# Proteins in extracellular vesicles from human MIHA immortalized liver cells and MHCC97L and MHCCLM3 hepatocellular carcinoma cells

Extracellular vesicles were collected from the conditioned medium of three human cell lines. The cells were grown for three days in medium with vesicle-depleted fetal bovine serum, and the vesicles were purified by differential ultracentrifugation. MIHA is an immortalized, non-tumorigenic liver cell line. MHCC97L and MHCCLM3 are related hepatocellular carcinoma lines with low and high metastatic potential, and the study looked for vesicle cargo, such as the basement-membrane protein nidogen 1, that might help tumour cells colonize the lung.

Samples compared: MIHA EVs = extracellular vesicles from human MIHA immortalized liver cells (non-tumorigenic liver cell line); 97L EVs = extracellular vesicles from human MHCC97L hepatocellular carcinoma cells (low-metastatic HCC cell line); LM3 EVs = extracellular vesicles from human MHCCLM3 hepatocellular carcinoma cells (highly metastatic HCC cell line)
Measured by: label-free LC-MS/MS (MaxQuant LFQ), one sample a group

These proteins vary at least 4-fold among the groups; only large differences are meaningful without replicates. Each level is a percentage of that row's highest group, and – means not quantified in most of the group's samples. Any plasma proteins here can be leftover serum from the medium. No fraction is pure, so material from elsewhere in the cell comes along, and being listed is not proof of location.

FASN: MIHA EVs = 100, 97L EVs = 26, LM3 EVs = 24; PKM: MIHA EVs = 14, 97L EVs = 68, LM3 EVs = 100; G6PD: MIHA EVs = 2, 97L EVs = 100, LM3 EVs = 89; TKT: MIHA EVs = 1, 97L EVs = 34, LM3 EVs = 100; AKR1B10: MIHA EVs = 7, 97L EVs = 100, LM3 EVs = 91; PGK1: MIHA EVs = 10, 97L EVs = 56, LM3 EVs = 100; NAMPT: MIHA EVs = <1, 97L EVs = 100, LM3 EVs = 44; ENO1: MIHA EVs = 13, 97L EVs = 41, LM3 EVs = 100; AKR1B1: MIHA EVs = 4, 97L EVs = 100, LM3 EVs = 93; Q59GM9 (Alpha-1,4 glucan phosphorylase): MIHA EVs = 11, 97L EVs = 100, LM3 EVs = 46; TPI1: MIHA EVs = 5, 97L EVs = 29, LM3 EVs = 100; PRKDC: MIHA EVs = 100, 97L EVs = 9, LM3 EVs = 2; YWHAZ: MIHA EVs = 18, 97L EVs = 29, LM3 EVs = 100; MYH9: MIHA EVs = 16, 97L EVs = 100, LM3 EVs = 65; C3: MIHA EVs = 100, 97L EVs = 11, LM3 EVs = 7; P4HB: MIHA EVs = 8, 97L EVs = 60, LM3 EVs = 100; APOE: MIHA EVs = 100, 97L EVs = 5, LM3 EVs = 3; HSP90B1: MIHA EVs = 9, 97L EVs = 100, LM3 EVs = 82; GPI: MIHA EVs = 8, 97L EVs = 100, LM3 EVs = 82; PGAM1: MIHA EVs = 24, 97L EVs = 96, LM3 EVs = 100; PTGR1: MIHA EVs = <1, 97L EVs = 64, LM3 EVs = 100; PLEC: MIHA EVs = 16, 97L EVs = 100, LM3 EVs = 46; MET: MIHA EVs = <1, 97L EVs = 100, LM3 EVs = 96; LDHA: MIHA EVs = 18, 97L EVs = 30, LM3 EVs = 100; FLNB: MIHA EVs = 4, 97L EVs = 100, LM3 EVs = 91; NDRG1: MIHA EVs = 13, 97L EVs = 17, LM3 EVs = 100; HSPA4: MIHA EVs = 14, 97L EVs = 49, LM3 EVs = 100.
CEMIP: MIHA EVs = 100, 97L EVs = 8, LM3 EVs = 12; CBR1: MIHA EVs = 7, 97L EVs = 100, LM3 EVs = 50; ATP1A1: MIHA EVs = 100, 97L EVs = 9, LM3 EVs = 19; SULT1A4/SULT1A3: MIHA EVs = 100, 97L EVs = 6, LM3 EVs = –; ATIC: MIHA EVs = 100, 97L EVs = 35, LM3 EVs = 19; MAN1A1: MIHA EVs = 100, 97L EVs = –, LM3 EVs = 1; CRYZ: MIHA EVs = 12, 97L EVs = 27, LM3 EVs = 100; LDHB: MIHA EVs = 3, 97L EVs = 38, LM3 EVs = 100; YWHAE: MIHA EVs = 18, 97L EVs = 47, LM3 EVs = 100; PA2G4: MIHA EVs = 14, 97L EVs = 73, LM3 EVs = 100; PDIA3: MIHA EVs = 19, 97L EVs = 100, LM3 EVs = 50; ENO2: MIHA EVs = 2, 97L EVs = 20, LM3 EVs = 100; PGD: MIHA EVs = 15, 97L EVs = 100, LM3 EVs = 88; COPA: MIHA EVs = 100, 97L EVs = 47, LM3 EVs = 23; GDI1: MIHA EVs = 20, 97L EVs = 71, LM3 EVs = 100; IGF2R: MIHA EVs = 100, 97L EVs = 4, LM3 EVs = 6; YWHAG: MIHA EVs = 11, 97L EVs = 55, LM3 EVs = 100; ATP5F1B: MIHA EVs = 100, 97L EVs = 24, LM3 EVs = 26; EEF1D: MIHA EVs = 15, 97L EVs = 91, LM3 EVs = 100; SLC3A2: MIHA EVs = 100, 97L EVs = 17, LM3 EVs = 33; ANXA4: MIHA EVs = 100, 97L EVs = 21, LM3 EVs = 11; FKBP4: MIHA EVs = 3, 97L EVs = 57, LM3 EVs = 100; NID1: MIHA EVs = 6, 97L EVs = 25, LM3 EVs = 100; TARS1: MIHA EVs = 16, 97L EVs = 55, LM3 EVs = 100; CORO1C: MIHA EVs = 22, 97L EVs = 99, LM3 EVs = 100; PLOD3: MIHA EVs = 2, 97L EVs = 39, LM3 EVs = 100; CALR: MIHA EVs = 9, 97L EVs = 28, LM3 EVs = 100.
ANXA2/ANXA2P2: MIHA EVs = 3, 97L EVs = 100, LM3 EVs = 76; SLC2A1: MIHA EVs = 100, 97L EVs = 4, LM3 EVs = 4; IDH1: MIHA EVs = 100, 97L EVs = 13, LM3 EVs = 4; ITGB3: MIHA EVs = 100, 97L EVs = 11, LM3 EVs = 8; LGALS1: MIHA EVs = 6, 97L EVs = 35, LM3 EVs = 100; MIF: MIHA EVs = 12, 97L EVs = 81, LM3 EVs = 100; IGSF8: MIHA EVs = 100, 97L EVs = 1, LM3 EVs = 1; MYL6: MIHA EVs = 17, 97L EVs = 80, LM3 EVs = 100; TPP2: MIHA EVs = 100, 97L EVs = 13, LM3 EVs = 22; ELP1: MIHA EVs = 100, 97L EVs = 2, LM3 EVs = 3; DIP2B: MIHA EVs = 100, 97L EVs = 9, LM3 EVs = 9; ARPC2: MIHA EVs = 2, 97L EVs = 77, LM3 EVs = 100; EIF2S1: MIHA EVs = 24, 97L EVs = 51, LM3 EVs = 100; NIBAN2: MIHA EVs = 5, 97L EVs = 100, LM3 EVs = 62; SLC38A2: MIHA EVs = 100, 97L EVs = –, LM3 EVs = 4; EPHX1: MIHA EVs = 22, 97L EVs = 100, LM3 EVs = 36; ADAM10: MIHA EVs = 100, 97L EVs = 14, LM3 EVs = 16; HSPB1: MIHA EVs = 13, 97L EVs = 60, LM3 EVs = 100; PAFAH1B1: MIHA EVs = 25, 97L EVs = 100, LM3 EVs = 68; MARS1: MIHA EVs = 100, 97L EVs = 17, LM3 EVs = 13; EIF2B2: MIHA EVs = 100, 97L EVs = 17, LM3 EVs = –; BSG: MIHA EVs = 100, 97L EVs = 7, LM3 EVs = 14; GBE1: MIHA EVs = 1, 97L EVs = 100, LM3 EVs = 40; PFN1: MIHA EVs = 20, 97L EVs = 58, LM3 EVs = 100; GCN1: MIHA EVs = 100, 97L EVs = 9, LM3 EVs = 33; SFN: MIHA EVs = 12, 97L EVs = 51, LM3 EVs = 100; TTYH3: MIHA EVs = 100, 97L EVs = 8, LM3 EVs = 10.
A0A1W2PNV4 (Actin-related protein 2/3 complex subunit 1A): MIHA EVs = 15, 97L EVs = 97, LM3 EVs = 100; HMGCS1: MIHA EVs = 100, 97L EVs = 9, LM3 EVs = –; IPO7: MIHA EVs = 20, 97L EVs = 100, LM3 EVs = 96; SLC1A5: MIHA EVs = 100, 97L EVs = 12, LM3 EVs = 14; HUWE1: MIHA EVs = 9, 97L EVs = 82, LM3 EVs = 100; PTGFRN: MIHA EVs = 100, 97L EVs = 10, LM3 EVs = –; HYOU1: MIHA EVs = 100, 97L EVs = 89, LM3 EVs = 25; MATR3: MIHA EVs = 100, 97L EVs = 2, LM3 EVs = 2; ARPC4: MIHA EVs = 11, 97L EVs = 72, LM3 EVs = 100; RCC2: MIHA EVs = 24, 97L EVs = 54, LM3 EVs = 100; SERPINE1: MIHA EVs = 100, 97L EVs = 48, LM3 EVs = 7; GAA: MIHA EVs = 100, 97L EVs = –, LM3 EVs = 2; NIT2: MIHA EVs = 18, 97L EVs = 84, LM3 EVs = 100; TFPI: MIHA EVs = 100, 97L EVs = 4, LM3 EVs = 3; PEPD: MIHA EVs = 2, 97L EVs = 2, LM3 EVs = 100; STOM: MIHA EVs = 100, 97L EVs = –, LM3 EVs = 4; DDX1: MIHA EVs = 100, 97L EVs = 53, LM3 EVs = 14; USP14: MIHA EVs = 7, 97L EVs = 85, LM3 EVs = 100; TSPAN14: MIHA EVs = 100, 97L EVs = 7, LM3 EVs = 9; ACACA: MIHA EVs = 100, 97L EVs = 18, LM3 EVs = 16; GRHPR: MIHA EVs = 6, 97L EVs = 61, LM3 EVs = 100; HLA-A: MIHA EVs = 100, 97L EVs = 11, LM3 EVs = 12; TOP2A: MIHA EVs = 100, 97L EVs = 3, LM3 EVs = 2; NONO: MIHA EVs = 100, 97L EVs = 35, LM3 EVs = 16; DDX3X: MIHA EVs = 100, 97L EVs = 24, LM3 EVs = 4; THOP1: MIHA EVs = 6, 97L EVs = 34, LM3 EVs = 100; GMDS: MIHA EVs = 100, 97L EVs = 15, LM3 EVs = 11.
EHD1: MIHA EVs = 65, 97L EVs = 100, LM3 EVs = 24; GPRC5C: MIHA EVs = 100, 97L EVs = 14, LM3 EVs = 11; GNAI2: MIHA EVs = 100, 97L EVs = 12, LM3 EVs = 23; HSPD1: MIHA EVs = 54, 97L EVs = 23, LM3 EVs = 100; SF3B1: MIHA EVs = 100, 97L EVs = 20, LM3 EVs = 11; PRDX6: MIHA EVs = 21, 97L EVs = 52, LM3 EVs = 100; TKFC: MIHA EVs = 100, 97L EVs = –, LM3 EVs = 2; MAP4K4: MIHA EVs = 100, 97L EVs = <1, LM3 EVs = –; XPNPEP1: MIHA EVs = 3, 97L EVs = 54, LM3 EVs = 100; IMPDH2: MIHA EVs = 100, 97L EVs = 4, LM3 EVs = 13; ASS1: MIHA EVs = 100, 97L EVs = 35, LM3 EVs = 8; CTSD: MIHA EVs = 100, 97L EVs = 11, LM3 EVs = 6; HNRNPF: MIHA EVs = 100, 97L EVs = 31, LM3 EVs = 15; IQGAP1: MIHA EVs = 7, 97L EVs = 100, LM3 EVs = 68; UBA3: MIHA EVs = 14, 97L EVs = 62, LM3 EVs = 100; AIMP2: MIHA EVs = 100, 97L EVs = 33, LM3 EVs = 17; ITGA2: MIHA EVs = 100, 97L EVs = –, LM3 EVs = 7; PRPF8: MIHA EVs = 100, 97L EVs = 8, LM3 EVs = 5; TNPO1: MIHA EVs = 19, 97L EVs = 100, LM3 EVs = 54; FAT1: MIHA EVs = 6, 97L EVs = 54, LM3 EVs = 100; AP3B1: MIHA EVs = 100, 97L EVs = 25, LM3 EVs = 6; DDX5: MIHA EVs = 100, 97L EVs = 44, LM3 EVs = 11; AIMP1: MIHA EVs = 100, 97L EVs = 12, LM3 EVs = 10; ATP1B1: MIHA EVs = 100, 97L EVs = 4, LM3 EVs = 9; CTNNB1: MIHA EVs = 100, 97L EVs = 1, LM3 EVs = 1; NCL: MIHA EVs = 100, 97L EVs = 19, LM3 EVs = 27; FN3K: MIHA EVs = 100, 97L EVs = 3, LM3 EVs = –.
DIAPH1: MIHA EVs = 9, 97L EVs = 58, LM3 EVs = 100; ARPC1B: MIHA EVs = 12, 97L EVs = 92, LM3 EVs = 100; UBA2: MIHA EVs = 18, 97L EVs = 100, LM3 EVs = 75; ROCK2: MIHA EVs = 83, 97L EVs = 100, LM3 EVs = 20; TSPAN6: MIHA EVs = 100, 97L EVs = 9, LM3 EVs = –; CNDP2: MIHA EVs = 13, 97L EVs = 68, LM3 EVs = 100; XPOT: MIHA EVs = 12, 97L EVs = 82, LM3 EVs = 100; BLVRA: MIHA EVs = 11, 97L EVs = 43, LM3 EVs = 100; LAMA5: MIHA EVs = 100, 97L EVs = 7, LM3 EVs = 2; JUP: MIHA EVs = 100, 97L EVs = 16, LM3 EVs = 32; ALDH16A1: MIHA EVs = 100, 97L EVs = 5, LM3 EVs = 42; USP15: MIHA EVs = 8, 97L EVs = 65, LM3 EVs = 100; HNRNPH1: MIHA EVs = 100, 97L EVs = 40, LM3 EVs = 24; ILF3: MIHA EVs = 22, 97L EVs = 53, LM3 EVs = 100; ELOC: MIHA EVs = 16, 97L EVs = 100, LM3 EVs = 74; RNH1: MIHA EVs = 17, 97L EVs = 100, LM3 EVs = 57; ARHGDIA: MIHA EVs = 23, 97L EVs = 43, LM3 EVs = 100; KRT20: MIHA EVs = –, 97L EVs = 100, LM3 EVs = 15; CTSH: MIHA EVs = 100, 97L EVs = 15, LM3 EVs = –; CPNE3: MIHA EVs = 100, 97L EVs = 30, LM3 EVs = 24; CMBL: MIHA EVs = 11, 97L EVs = 100, LM3 EVs = 96; CORO1B: MIHA EVs = 19, 97L EVs = 100, LM3 EVs = 49; TSKU: MIHA EVs = 100, 97L EVs = 46, LM3 EVs = 15; SNRPD2: MIHA EVs = 24, 97L EVs = 56, LM3 EVs = 100; GART: MIHA EVs = 100, 97L EVs = 40, LM3 EVs = 17; LANCL1: MIHA EVs = 100, 97L EVs = 22, LM3 EVs = 28; SPR: MIHA EVs = 24, 97L EVs = 100, LM3 EVs = 80.
UXS1: MIHA EVs = 100, 97L EVs = 20, LM3 EVs = 22; HDLBP: MIHA EVs = 100, 97L EVs = 7, LM3 EVs = –; PCSK9: MIHA EVs = 35, 97L EVs = 10, LM3 EVs = 100; PRPS1: MIHA EVs = 9, 97L EVs = 68, LM3 EVs = 100; CLIC4: MIHA EVs = 13, 97L EVs = 100, LM3 EVs = 90; TIMP3: MIHA EVs = 100, 97L EVs = 25, LM3 EVs = –; NEU1: MIHA EVs = 100, 97L EVs = –, LM3 EVs = 10; SERPINH1: MIHA EVs = 21, 97L EVs = 100, LM3 EVs = 43; TGFBI: MIHA EVs = 100, 97L EVs = 20, LM3 EVs = 88; GALK2: MIHA EVs = 10, 97L EVs = 65, LM3 EVs = 100; DSTN: MIHA EVs = 11, 97L EVs = 100, LM3 EVs = 73; VCAN: MIHA EVs = –, 97L EVs = 11, LM3 EVs = 100; HK1: MIHA EVs = –, 97L EVs = 17, LM3 EVs = 100; HGS: MIHA EVs = 100, 97L EVs = –, LM3 EVs = 19; POLR2A: MIHA EVs = 100, 97L EVs = 18, LM3 EVs = 26; EEF1E1: MIHA EVs = 100, 97L EVs = 20, LM3 EVs = 18; QTRT1: MIHA EVs = 24, 97L EVs = 38, LM3 EVs = 100; VAMP3/VAMP2: MIHA EVs = 100, 97L EVs = –, LM3 EVs = 8; SF3A1: MIHA EVs = 21, 97L EVs = 41, LM3 EVs = 100; TRIM28: MIHA EVs = 100, 97L EVs = 85, LM3 EVs = 24; TXNL1: MIHA EVs = 25, 97L EVs = 100, LM3 EVs = 92; DCPS: MIHA EVs = 20, 97L EVs = 86, LM3 EVs = 100; ICAM1: MIHA EVs = 100, 97L EVs = 22, LM3 EVs = 21; TXNDC5: MIHA EVs = 9, 97L EVs = 91, LM3 EVs = 100; UPF1: MIHA EVs = 100, 97L EVs = 22, LM3 EVs = 29; FH: MIHA EVs = –, 97L EVs = 12, LM3 EVs = 100; PAPSS1: MIHA EVs = 100, 97L EVs = 26, LM3 EVs = 12.
SUB1: MIHA EVs = 68, 97L EVs = 22, LM3 EVs = 100; SPAG9: MIHA EVs = –, 97L EVs = 24, LM3 EVs = 100; RAP2B: MIHA EVs = 100, 97L EVs = 10, LM3 EVs = –; SLC16A3: MIHA EVs = 100, 97L EVs = 4, LM3 EVs = –; DSP: MIHA EVs = 100, 97L EVs = 11, LM3 EVs = 7; DPP9: MIHA EVs = 18, 97L EVs = 59, LM3 EVs = 100; IDE: MIHA EVs = 11, 97L EVs = 100, LM3 EVs = 86; VPS37B: MIHA EVs = 100, 97L EVs = 14, LM3 EVs = 26; SEC16A: MIHA EVs = 100, 97L EVs = 50, LM3 EVs = 22; PPT1: MIHA EVs = 100, 97L EVs = –, LM3 EVs = 9; SNRPE: MIHA EVs = 22, 97L EVs = 44, LM3 EVs = 100; LAMB1: MIHA EVs = 100, 97L EVs = 54, LM3 EVs = 9; COPS4: MIHA EVs = 25, 97L EVs = 78, LM3 EVs = 100; RPL3: MIHA EVs = 100, 97L EVs = 22, LM3 EVs = 35; WDR82: MIHA EVs = 24, 97L EVs = 82, LM3 EVs = 100; ABCF1: MIHA EVs = 100, 97L EVs = 7, LM3 EVs = –; LMNA: MIHA EVs = 4, 97L EVs = 72, LM3 EVs = 100; WARS1: MIHA EVs = 100, 97L EVs = 55, LM3 EVs = 22; TRIM25: MIHA EVs = 100, 97L EVs = 29, LM3 EVs = 15; CNP: MIHA EVs = 100, 97L EVs = 19, LM3 EVs = 28; DERA: MIHA EVs = 100, 97L EVs = 20, LM3 EVs = 65; ATP2B1: MIHA EVs = 100, 97L EVs = 12, LM3 EVs = 33; EHD2: MIHA EVs = –, 97L EVs = 100, LM3 EVs = 6; ERO1A: MIHA EVs = –, 97L EVs = 25, LM3 EVs = 100; SAE1: MIHA EVs = 11, 97L EVs = 100, LM3 EVs = 60; SEPTIN10: MIHA EVs = 20, 97L EVs = 100, LM3 EVs = 29; SNRPN/SNRPB: MIHA EVs = 22, 97L EVs = 39, LM3 EVs = 100.
FTO: MIHA EVs = –, 97L EVs = 18, LM3 EVs = 100; DKK3: MIHA EVs = 20, 97L EVs = 100, LM3 EVs = 82; POLR2B: MIHA EVs = 100, 97L EVs = 24, LM3 EVs = –; UBE2O: MIHA EVs = 22, 97L EVs = 36, LM3 EVs = 100; HSPA9: MIHA EVs = –, 97L EVs = 13, LM3 EVs = 100; HGD: MIHA EVs = 100, 97L EVs = 50, LM3 EVs = 25; MCM7: MIHA EVs = 100, 97L EVs = 16, LM3 EVs = 13; GSTM3: MIHA EVs = 18, 97L EVs = 100, LM3 EVs = 30; VPS28: MIHA EVs = 100, 97L EVs = 22, LM3 EVs = 24; SDHA: MIHA EVs = 84, 97L EVs = 16, LM3 EVs = 100; ADAM9: MIHA EVs = 100, 97L EVs = 11, LM3 EVs = 19; EPS8L2: MIHA EVs = 100, 97L EVs = 21, LM3 EVs = –; BCCIP: MIHA EVs = 18, 97L EVs = 49, LM3 EVs = 100; APP: MIHA EVs = 23, 97L EVs = 31, LM3 EVs = 100; P4HA1: MIHA EVs = 25, 97L EVs = 43, LM3 EVs = 100; NOP58: MIHA EVs = 100, 97L EVs = 25, LM3 EVs = 33; ERH: MIHA EVs = 14, 97L EVs = 33, LM3 EVs = 100; GLB1: MIHA EVs = 100, 97L EVs = 24, LM3 EVs = 40; SNRPF: MIHA EVs = 15, 97L EVs = 27, LM3 EVs = 100; GEMIN5: MIHA EVs = 100, 97L EVs = –, LM3 EVs = 12; LSM8: MIHA EVs = –, 97L EVs = 12, LM3 EVs = 100; RPL10: MIHA EVs = 100, 97L EVs = 19, LM3 EVs = –; CSNK2A1/CSNK2A3: MIHA EVs = 100, 97L EVs = 23, LM3 EVs = 18; STAT3: MIHA EVs = 100, 97L EVs = 24, LM3 EVs = –; PLCG1: MIHA EVs = 100, 97L EVs = 24, LM3 EVs = –.

Glycolytic enzymes (PKM, ENO1, PGK1, TPI1, LDHA) and the pentose-phosphate enzyme TKT are highest in MHCCLM3 vesicles, and the HGF receptor MET is strong in both carcinoma lines but barely measured in MIHA vesicles. MIHA vesicles instead carry more fatty acid synthase, complement C3, apolipoprotein E and the glucose transporter SLC2A1. Each line contributed one vesicle preparation measured repeatedly, so the differences are between cell lines and say nothing about variation between preparations.